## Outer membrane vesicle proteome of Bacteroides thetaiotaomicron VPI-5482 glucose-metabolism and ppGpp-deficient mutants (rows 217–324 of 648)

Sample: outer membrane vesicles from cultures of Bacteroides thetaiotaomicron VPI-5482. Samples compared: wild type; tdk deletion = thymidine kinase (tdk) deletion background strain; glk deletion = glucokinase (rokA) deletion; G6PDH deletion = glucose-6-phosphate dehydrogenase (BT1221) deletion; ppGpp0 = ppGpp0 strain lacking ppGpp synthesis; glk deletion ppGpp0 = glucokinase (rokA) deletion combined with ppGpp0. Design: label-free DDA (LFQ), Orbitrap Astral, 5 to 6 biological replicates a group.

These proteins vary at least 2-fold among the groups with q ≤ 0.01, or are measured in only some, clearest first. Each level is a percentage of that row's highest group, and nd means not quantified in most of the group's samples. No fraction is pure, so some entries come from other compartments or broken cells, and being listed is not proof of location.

• BT_3949 DUF4827 domain-containing protein: wild type = 89, tdk deletion = 71, glk deletion = 20, G6PDH deletion = 100, ppGpp0 = 98, glk deletion ppGpp0 = 36
• BT_3558 Putative endonuclease: wild type = 64, tdk deletion = 64, glk deletion = 20, G6PDH deletion = 52, ppGpp0 = 100, glk deletion ppGpp0 = 29
• BT_3724 Cationic outer membrane protein: wild type = 33, tdk deletion = 28, glk deletion = 25, G6PDH deletion = 100, ppGpp0 = 29, glk deletion ppGpp0 = 16
• BT_1048 Putative secreted endoglycosidase: wild type = 56, tdk deletion = 80, glk deletion = 100, G6PDH deletion = 17, ppGpp0 = 7, glk deletion ppGpp0 = 83
• BT_4361 Tetratricopeptide repeat protein: wild type = 100, tdk deletion = 94, glk deletion = 14, G6PDH deletion = 52, ppGpp0 = 83, glk deletion ppGpp0 = 69
• BT_2479 Iron-regulated protein A: wild type = 64, tdk deletion = 54, glk deletion = 14, G6PDH deletion = 50, ppGpp0 = 100, glk deletion ppGpp0 = 38
• BT_1489 Vitamin B12 receptor, outer membrane: wild type = 29, tdk deletion = 25, glk deletion = 43, G6PDH deletion = 100, ppGpp0 = 31, glk deletion ppGpp0 = 48
• BT_2816 TPR domain-containing protein: wild type = 100, tdk deletion = 78, glk deletion = 16, G6PDH deletion = 7, ppGpp0 = 92, glk deletion ppGpp0 = 45
• BT_4088 SusC homolog: wild type = 16, tdk deletion = 10, glk deletion = 100, G6PDH deletion = 38, ppGpp0 = 10, glk deletion ppGpp0 = 40
• BT_0739 OMP_b-brl_2 domain-containing protein: wild type = 65, tdk deletion = 68, glk deletion = 50, G6PDH deletion = 100, ppGpp0 = 61, glk deletion ppGpp0 = 20
• BT_1324 Phosphate-binding protein: wild type = 2, tdk deletion = nd, glk deletion = 27, G6PDH deletion = 100, ppGpp0 = nd, glk deletion ppGpp0 = 8
• BT_2082 OMP_b-brl_2 domain-containing protein: wild type = 28, tdk deletion = 23, glk deletion = 39, G6PDH deletion = 100, ppGpp0 = 26, glk deletion ppGpp0 = 36
• BT_4606 DUF4988 domain-containing protein: wild type = 70, tdk deletion = 59, glk deletion = 22, G6PDH deletion = 78, ppGpp0 = 100, glk deletion ppGpp0 = 36
• susC TonB-dependent receptor SusC: wild type = 37, tdk deletion = 41, glk deletion = 100, G6PDH deletion = 29, ppGpp0 = 21, glk deletion ppGpp0 = 82
• BT_2902 DUF5000 domain-containing protein: wild type = 63, tdk deletion = 73, glk deletion = 100, G6PDH deletion = 19, ppGpp0 = 70, glk deletion ppGpp0 = 86
• BT_4407 Concanavalin A-like lectin/glucanase: wild type = 19, tdk deletion = 32, glk deletion = 100, G6PDH deletion = 13, ppGpp0 = 9, glk deletion ppGpp0 = 79
• BT_4726 Glycerophosphoryl diester phosphodiesterase: wild type = 100, tdk deletion = 99, glk deletion = 74, G6PDH deletion = 24, ppGpp0 = 43, glk deletion ppGpp0 = 52
• BT_3861 Concanavalin A-like lectin/glucanase: wild type = 82, tdk deletion = 100, glk deletion = 71, G6PDH deletion = 22, ppGpp0 = 63, glk deletion ppGpp0 = 70
• BT_2818 SusC homolog: wild type = 29, tdk deletion = 36, glk deletion = 100, G6PDH deletion = 35, ppGpp0 = 23, glk deletion ppGpp0 = 67
• BT_2317 Fimbrillin family protein: wild type = 43, tdk deletion = 38, glk deletion = 30, G6PDH deletion = 100, ppGpp0 = 54, glk deletion ppGpp0 = 24
• BT_3725 Putative outer membrane protein: wild type = 100, tdk deletion = 89, glk deletion = 15, G6PDH deletion = 78, ppGpp0 = 86, glk deletion ppGpp0 = 36
• BT_1953 Putative TonB-linked outer membrane receptor: wild type = 31, tdk deletion = 32, glk deletion = 53, G6PDH deletion = 100, ppGpp0 = 27, glk deletion ppGpp0 = 56
• BT_4113 SusD homolog: wild type = 45, tdk deletion = 51, glk deletion = 100, G6PDH deletion = 22, ppGpp0 = 42, glk deletion ppGpp0 = 83
• rpsG Small ribosomal subunit protein uS7: wild type = 19, tdk deletion = 2, glk deletion = nd, G6PDH deletion = 16, ppGpp0 = 100, glk deletion ppGpp0 = 10
• BT_3745 PCMD domain-containing protein: wild type = 79, tdk deletion = 76, glk deletion = 30, G6PDH deletion = 100, ppGpp0 = 92, glk deletion ppGpp0 = 39
• BT_3971 Glutathione peroxidase: wild type = 24, tdk deletion = 24, glk deletion = 55, G6PDH deletion = 100, ppGpp0 = 21, glk deletion ppGpp0 = 51
• BT_4261 DUF4847 domain-containing protein: wild type = 59, tdk deletion = 56, glk deletion = 22, G6PDH deletion = 100, ppGpp0 = 73, glk deletion ppGpp0 = 19
• BT_4563 Calcium-binding protein P: wild type = 47, tdk deletion = 36, glk deletion = 20, G6PDH deletion = 100, ppGpp0 = 43, glk deletion ppGpp0 = 23
• BT_0217 Nitroreductase-like protein: wild type = 31, tdk deletion = 24, glk deletion = 50, G6PDH deletion = 100, ppGpp0 = 29, glk deletion ppGpp0 = 60
• BT_3047 NHL repeat containing protein: wild type = 16, tdk deletion = 14, glk deletion = 100, G6PDH deletion = 8, ppGpp0 = nd, glk deletion ppGpp0 = 47
• BT_3612 Peptidyl-prolyl cis-trans isomerase (EC 5.2.1.8): wild type = 83, tdk deletion = 65, glk deletion = 27, G6PDH deletion = 100, ppGpp0 = 90, glk deletion ppGpp0 = 26
• BT_3743 DUF5018 domain-containing protein: wild type = 84, tdk deletion = 86, glk deletion = 30, G6PDH deletion = 100, ppGpp0 = 91, glk deletion ppGpp0 = 32
• BT_2452 BACON domain-containing protein: wild type = 23, tdk deletion = 24, glk deletion = 60, G6PDH deletion = 8, ppGpp0 = 44, glk deletion ppGpp0 = 100
• BT_2239 Carboxyl-terminal protease: wild type = 67, tdk deletion = 70, glk deletion = 28, G6PDH deletion = 30, ppGpp0 = 100, glk deletion ppGpp0 = 27
• BT_3744 OMP_b-brl_2 domain-containing protein: wild type = 92, tdk deletion = 95, glk deletion = 27, G6PDH deletion = 94, ppGpp0 = 100, glk deletion ppGpp0 = 43
• BT_1955 Putative cell wall biogenesis protein: wild type = 83, tdk deletion = 85, glk deletion = 33, G6PDH deletion = 66, ppGpp0 = 100, glk deletion ppGpp0 = 37
• BT_1740 OMP_b-brl domain-containing protein: wild type = 74, tdk deletion = 79, glk deletion = 17, G6PDH deletion = 43, ppGpp0 = 100, glk deletion ppGpp0 = 25
• BT_2806 SusD homolog: wild type = 12, tdk deletion = 16, glk deletion = 100, G6PDH deletion = nd, ppGpp0 = 18, glk deletion ppGpp0 = 100
• BT_0450 DUF5018 domain-containing protein: wild type = 52, tdk deletion = 49, glk deletion = 69, G6PDH deletion = 14, ppGpp0 = 51, glk deletion ppGpp0 = 100
• BT_1895 DUF4430 domain-containing protein: wild type = 62, tdk deletion = 61, glk deletion = 21, G6PDH deletion = 47, ppGpp0 = 100, glk deletion ppGpp0 = 22
• BT_2158 Putative dehydrogenase: wild type = 3, tdk deletion = nd, glk deletion = 21, G6PDH deletion = nd, ppGpp0 = 7, glk deletion ppGpp0 = 100
• BT_3035 Carboxy-terminal processing protease: wild type = 100, tdk deletion = 78, glk deletion = 14, G6PDH deletion = 84, ppGpp0 = 97, glk deletion ppGpp0 = 26
• BT_4164 SusC homolog: wild type = 65, tdk deletion = 85, glk deletion = 100, G6PDH deletion = 23, ppGpp0 = 55, glk deletion ppGpp0 = 87
• BT_2919 SusD homolog: wild type = 60, tdk deletion = 68, glk deletion = 100, G6PDH deletion = 18, ppGpp0 = 58, glk deletion ppGpp0 = 71
• BT_3044 DUF4361 domain-containing protein: wild type = 45, tdk deletion = 33, glk deletion = 100, G6PDH deletion = 40, ppGpp0 = 15, glk deletion ppGpp0 = 51
• BT_0227 OMP_b-brl domain-containing protein: wild type = 72, tdk deletion = 76, glk deletion = 21, G6PDH deletion = 48, ppGpp0 = 100, glk deletion ppGpp0 = 31
• BT_1025 SusC homolog: wild type = 28, tdk deletion = 30, glk deletion = 93, G6PDH deletion = 100, ppGpp0 = 24, glk deletion ppGpp0 = 62
• BT_3148 DUF6562 domain-containing protein: wild type = 81, tdk deletion = 73, glk deletion = 30, G6PDH deletion = 93, ppGpp0 = 100, glk deletion ppGpp0 = 30
• BT_4557 Tetratricopeptide repeat protein: wild type = 96, tdk deletion = 100, glk deletion = 19, G6PDH deletion = 31, ppGpp0 = 71, glk deletion ppGpp0 = 28
• BT_p548222 Lipoprotein: wild type = 85, tdk deletion = 97, glk deletion = 33, G6PDH deletion = 85, ppGpp0 = 100, glk deletion ppGpp0 = 27
• BT_4263 Glyceraldehyde-3-phosphate dehydrogenase (EC 1.2.1.-): wild type = 35, tdk deletion = 21, glk deletion = 4, G6PDH deletion = 62, ppGpp0 = 100, glk deletion ppGpp0 = 19
• BT_3274 PKD-like family protein: wild type = 92, tdk deletion = 80, glk deletion = 28, G6PDH deletion = 100, ppGpp0 = 94, glk deletion ppGpp0 = 37
• BT_1328 DUF3078 domain-containing protein: wild type = 33, tdk deletion = 34, glk deletion = 57, G6PDH deletion = 100, ppGpp0 = 28, glk deletion ppGpp0 = 51
• BT_2059 Protein TonB: wild type = 27, tdk deletion = 7, glk deletion = 8, G6PDH deletion = 100, ppGpp0 = 27, glk deletion ppGpp0 = 8
• BT_1798 DUF4925 domain-containing protein: wild type = 80, tdk deletion = 71, glk deletion = 21, G6PDH deletion = 52, ppGpp0 = 100, glk deletion ppGpp0 = 27
• BT_1281 SusD homolog: wild type = 34, tdk deletion = 46, glk deletion = 100, G6PDH deletion = nd, ppGpp0 = 9, glk deletion ppGpp0 = 48
• BT_0525 Outer membrane protein: wild type = 65, tdk deletion = 33, glk deletion = 13, G6PDH deletion = 79, ppGpp0 = 100, glk deletion ppGpp0 = 39
• BT_1512 Cell surface protein: wild type = 33, tdk deletion = 27, glk deletion = 37, G6PDH deletion = 100, ppGpp0 = 47, glk deletion ppGpp0 = 37
• BT_2655 DUF4906 domain-containing protein: wild type = 4, tdk deletion = 2, glk deletion = 8, G6PDH deletion = 100, ppGpp0 = nd, glk deletion ppGpp0 = nd
• BT_1185 OmpA-related protein: wild type = 41, tdk deletion = 31, glk deletion = 68, G6PDH deletion = 100, ppGpp0 = 40, glk deletion ppGpp0 = 67
• BT_4677 PepSY_like domain-containing protein: wild type = 22, tdk deletion = 17, glk deletion = 27, G6PDH deletion = 100, ppGpp0 = 20, glk deletion ppGpp0 = 18
• BT_1875 SusC homolog: wild type = 7, tdk deletion = 22, glk deletion = 100, G6PDH deletion = 8, ppGpp0 = nd, glk deletion ppGpp0 = 55
• BT_0225 OMP_b-brl domain-containing protein: wild type = 100, tdk deletion = 85, glk deletion = 24, G6PDH deletion = 52, ppGpp0 = 100, glk deletion ppGpp0 = 35
• BT_1937 OMP_b-brl_3 domain-containing protein: wild type = 57, tdk deletion = 27, glk deletion = 61, G6PDH deletion = 100, ppGpp0 = 59, glk deletion ppGpp0 = 66
• BT_2086 Choloylglycine hydrolase: wild type = 26, tdk deletion = 21, glk deletion = 98, G6PDH deletion = 85, ppGpp0 = 12, glk deletion ppGpp0 = 100
• BT_4358 SusD homolog: wild type = 22, tdk deletion = 21, glk deletion = 100, G6PDH deletion = nd, ppGpp0 = 18, glk deletion ppGpp0 = 65
• BT_3563 Putative endonuclease: wild type = 63, tdk deletion = 65, glk deletion = 29, G6PDH deletion = 100, ppGpp0 = 81, glk deletion ppGpp0 = 27
• BT_0727 Clostripain-related protein: wild type = 43, tdk deletion = 40, glk deletion = 35, G6PDH deletion = 100, ppGpp0 = 53, glk deletion ppGpp0 = 26
• BT_4243 Glycosyl hydrolase family 109 protein 1: wild type = 20, tdk deletion = 21, glk deletion = 99, G6PDH deletion = 14, ppGpp0 = 13, glk deletion ppGpp0 = 100
• BT_3872 Pseudouridine synthase (EC 5.4.99.-): wild type = 7, tdk deletion = 3, glk deletion = nd, G6PDH deletion = 18, ppGpp0 = 100, glk deletion ppGpp0 = 2
• BT_0573 Lipoprotein protein, putative: wild type = 100, tdk deletion = 88, glk deletion = 20, G6PDH deletion = 82, ppGpp0 = 84, glk deletion ppGpp0 = 48
• BT_4170 Putative pectate lyase L: wild type = 74, tdk deletion = 90, glk deletion = 93, G6PDH deletion = 23, ppGpp0 = 65, glk deletion ppGpp0 = 100
• BT_1119 SusC homolog: wild type = 30, tdk deletion = 24, glk deletion = 63, G6PDH deletion = 100, ppGpp0 = 27, glk deletion ppGpp0 = 41
• BT_3985 Lipoprotein: wild type = 73, tdk deletion = 100, glk deletion = 93, G6PDH deletion = 29, ppGpp0 = 55, glk deletion ppGpp0 = 84
• BT_4367 Putative outer membrane protein: wild type = 74, tdk deletion = 70, glk deletion = 28, G6PDH deletion = 100, ppGpp0 = 70, glk deletion ppGpp0 = 29
• BT_3602 DUF5018 domain-containing protein: wild type = 48, tdk deletion = 42, glk deletion = 72, G6PDH deletion = 72, ppGpp0 = 30, glk deletion ppGpp0 = 100
• BT_3781 Metal-independent alpha-mannosidase: wild type = 16, tdk deletion = 22, glk deletion = 99, G6PDH deletion = 6, ppGpp0 = 11, glk deletion ppGpp0 = 100
• BT_3988 Putative peptidoglycan bound protein: wild type = 79, tdk deletion = 100, glk deletion = 95, G6PDH deletion = 29, ppGpp0 = 40, glk deletion ppGpp0 = 76
• BT_2688 Outer membrane efflux protein: wild type = 62, tdk deletion = 48, glk deletion = 26, G6PDH deletion = 100, ppGpp0 = 67, glk deletion ppGpp0 = 42
• BT_1072 DUF4251 domain-containing protein: wild type = 100, tdk deletion = 94, glk deletion = nd, G6PDH deletion = 18, ppGpp0 = 26, glk deletion ppGpp0 = nd
• BT_1045 Concanavalin A-like lectin/glucanase: wild type = 36, tdk deletion = 38, glk deletion = 30, G6PDH deletion = 29, ppGpp0 = 100, glk deletion ppGpp0 = 28
• BT_0278 Concanavalin A-like lectin/glucanase: wild type = 56, tdk deletion = 34, glk deletion = 29, G6PDH deletion = 38, ppGpp0 = 100, glk deletion ppGpp0 = 32
• BT_2108 SusD homolog: wild type = 98, tdk deletion = 100, glk deletion = 30, G6PDH deletion = 27, ppGpp0 = 95, glk deletion ppGpp0 = 30
• BT_3603 SusD homolog: wild type = 63, tdk deletion = 50, glk deletion = 79, G6PDH deletion = 82, ppGpp0 = 29, glk deletion ppGpp0 = 100
• BT_3474 SusD homolog: wild type = 71, tdk deletion = 88, glk deletion = 100, G6PDH deletion = 26, ppGpp0 = 60, glk deletion ppGpp0 = 67
• BT_3156 SusC homolog: wild type = 35, tdk deletion = 46, glk deletion = 100, G6PDH deletion = 34, ppGpp0 = 36, glk deletion ppGpp0 = 95
• BT_3983 SusC homolog: wild type = 74, tdk deletion = 97, glk deletion = 100, G6PDH deletion = 31, ppGpp0 = 38, glk deletion ppGpp0 = 85
• BT_3516 Arabinan endo-1,5-alpha-L-arabinosidase A: wild type = 39, tdk deletion = 45, glk deletion = 69, G6PDH deletion = 67, ppGpp0 = 27, glk deletion ppGpp0 = 100
• BT_3987 Endo-beta-N-acetylglucosaminidase F1: wild type = 75, tdk deletion = 96, glk deletion = 100, G6PDH deletion = 29, ppGpp0 = 56, glk deletion ppGpp0 = 73
• BT_3494 SusC homolog: wild type = 28, tdk deletion = 41, glk deletion = 100, G6PDH deletion = 41, ppGpp0 = 36, glk deletion ppGpp0 = 82
• BT_0152 Acetyl esterase (Acetylxylosidase): wild type = 28, tdk deletion = 21, glk deletion = 66, G6PDH deletion = 33, ppGpp0 = 17, glk deletion ppGpp0 = 100
• BT_1624 Putative arylsulfatase: wild type = 34, tdk deletion = 43, glk deletion = 75, G6PDH deletion = 29, ppGpp0 = 29, glk deletion ppGpp0 = 100
• dnaK Chaperone protein DnaK: wild type = 13, tdk deletion = 2, glk deletion = nd, G6PDH deletion = 2, ppGpp0 = 100, glk deletion ppGpp0 = nd
• BT_1490 YncE family protein: wild type = 71, tdk deletion = 58, glk deletion = 33, G6PDH deletion = 100, ppGpp0 = 98, glk deletion ppGpp0 = 35
• BT_1851 TPR-repeat-containing protein: wild type = 23, tdk deletion = 19, glk deletion = 36, G6PDH deletion = 100, ppGpp0 = 20, glk deletion ppGpp0 = 28
• BT_3223 OMP_b-brl domain-containing protein: wild type = 29, tdk deletion = 44, glk deletion = 100, G6PDH deletion = 8, ppGpp0 = 27, glk deletion ppGpp0 = 8
• BT_1683 SusC homolog: wild type = 8, tdk deletion = 22, glk deletion = 57, G6PDH deletion = 100, ppGpp0 = nd, glk deletion ppGpp0 = 52
• BT_2393 SusC homolog: wild type = 22, tdk deletion = 16, glk deletion = 100, G6PDH deletion = 17, ppGpp0 = 23, glk deletion ppGpp0 = 54
• BT_2173 SusD homolog: wild type = 100, tdk deletion = 78, glk deletion = 47, G6PDH deletion = 27, ppGpp0 = 93, glk deletion ppGpp0 = 38
• BT_3272 SusD homolog: wild type = 84, tdk deletion = 72, glk deletion = 22, G6PDH deletion = 74, ppGpp0 = 100, glk deletion ppGpp0 = 28
• BT_4649 DUF4890 domain-containing protein: wild type = 32, tdk deletion = 27, glk deletion = 35, G6PDH deletion = 100, ppGpp0 = 32, glk deletion ppGpp0 = 32
• BT_4406 Putative secreted endoglycosidase: wild type = 46, tdk deletion = 39, glk deletion = 100, G6PDH deletion = 5, ppGpp0 = 57, glk deletion ppGpp0 = 58
• BT_2094 TonB-dependent receptor: wild type = 36, tdk deletion = 32, glk deletion = 38, G6PDH deletion = 100, ppGpp0 = 35, glk deletion ppGpp0 = 37
• susG Alpha-amylase SusG: wild type = 25, tdk deletion = 28, glk deletion = 100, G6PDH deletion = 28, ppGpp0 = 32, glk deletion ppGpp0 = 70
• BT_1233 DUF3845 domain-containing protein: wild type = 20, tdk deletion = 13, glk deletion = nd, G6PDH deletion = 100, ppGpp0 = 31, glk deletion ppGpp0 = nd
• BT_3243 DUF4987 domain-containing protein: wild type = 80, tdk deletion = 78, glk deletion = 100, G6PDH deletion = 49, ppGpp0 = 60, glk deletion ppGpp0 = 20
• susD Starch-binding protein SusD: wild type = 73, tdk deletion = 67, glk deletion = 100, G6PDH deletion = 29, ppGpp0 = 45, glk deletion ppGpp0 = 78
• BT_1456 Thioredoxin (TRX): wild type = 32, tdk deletion = 22, glk deletion = 28, G6PDH deletion = 100, ppGpp0 = 27, glk deletion ppGpp0 = 21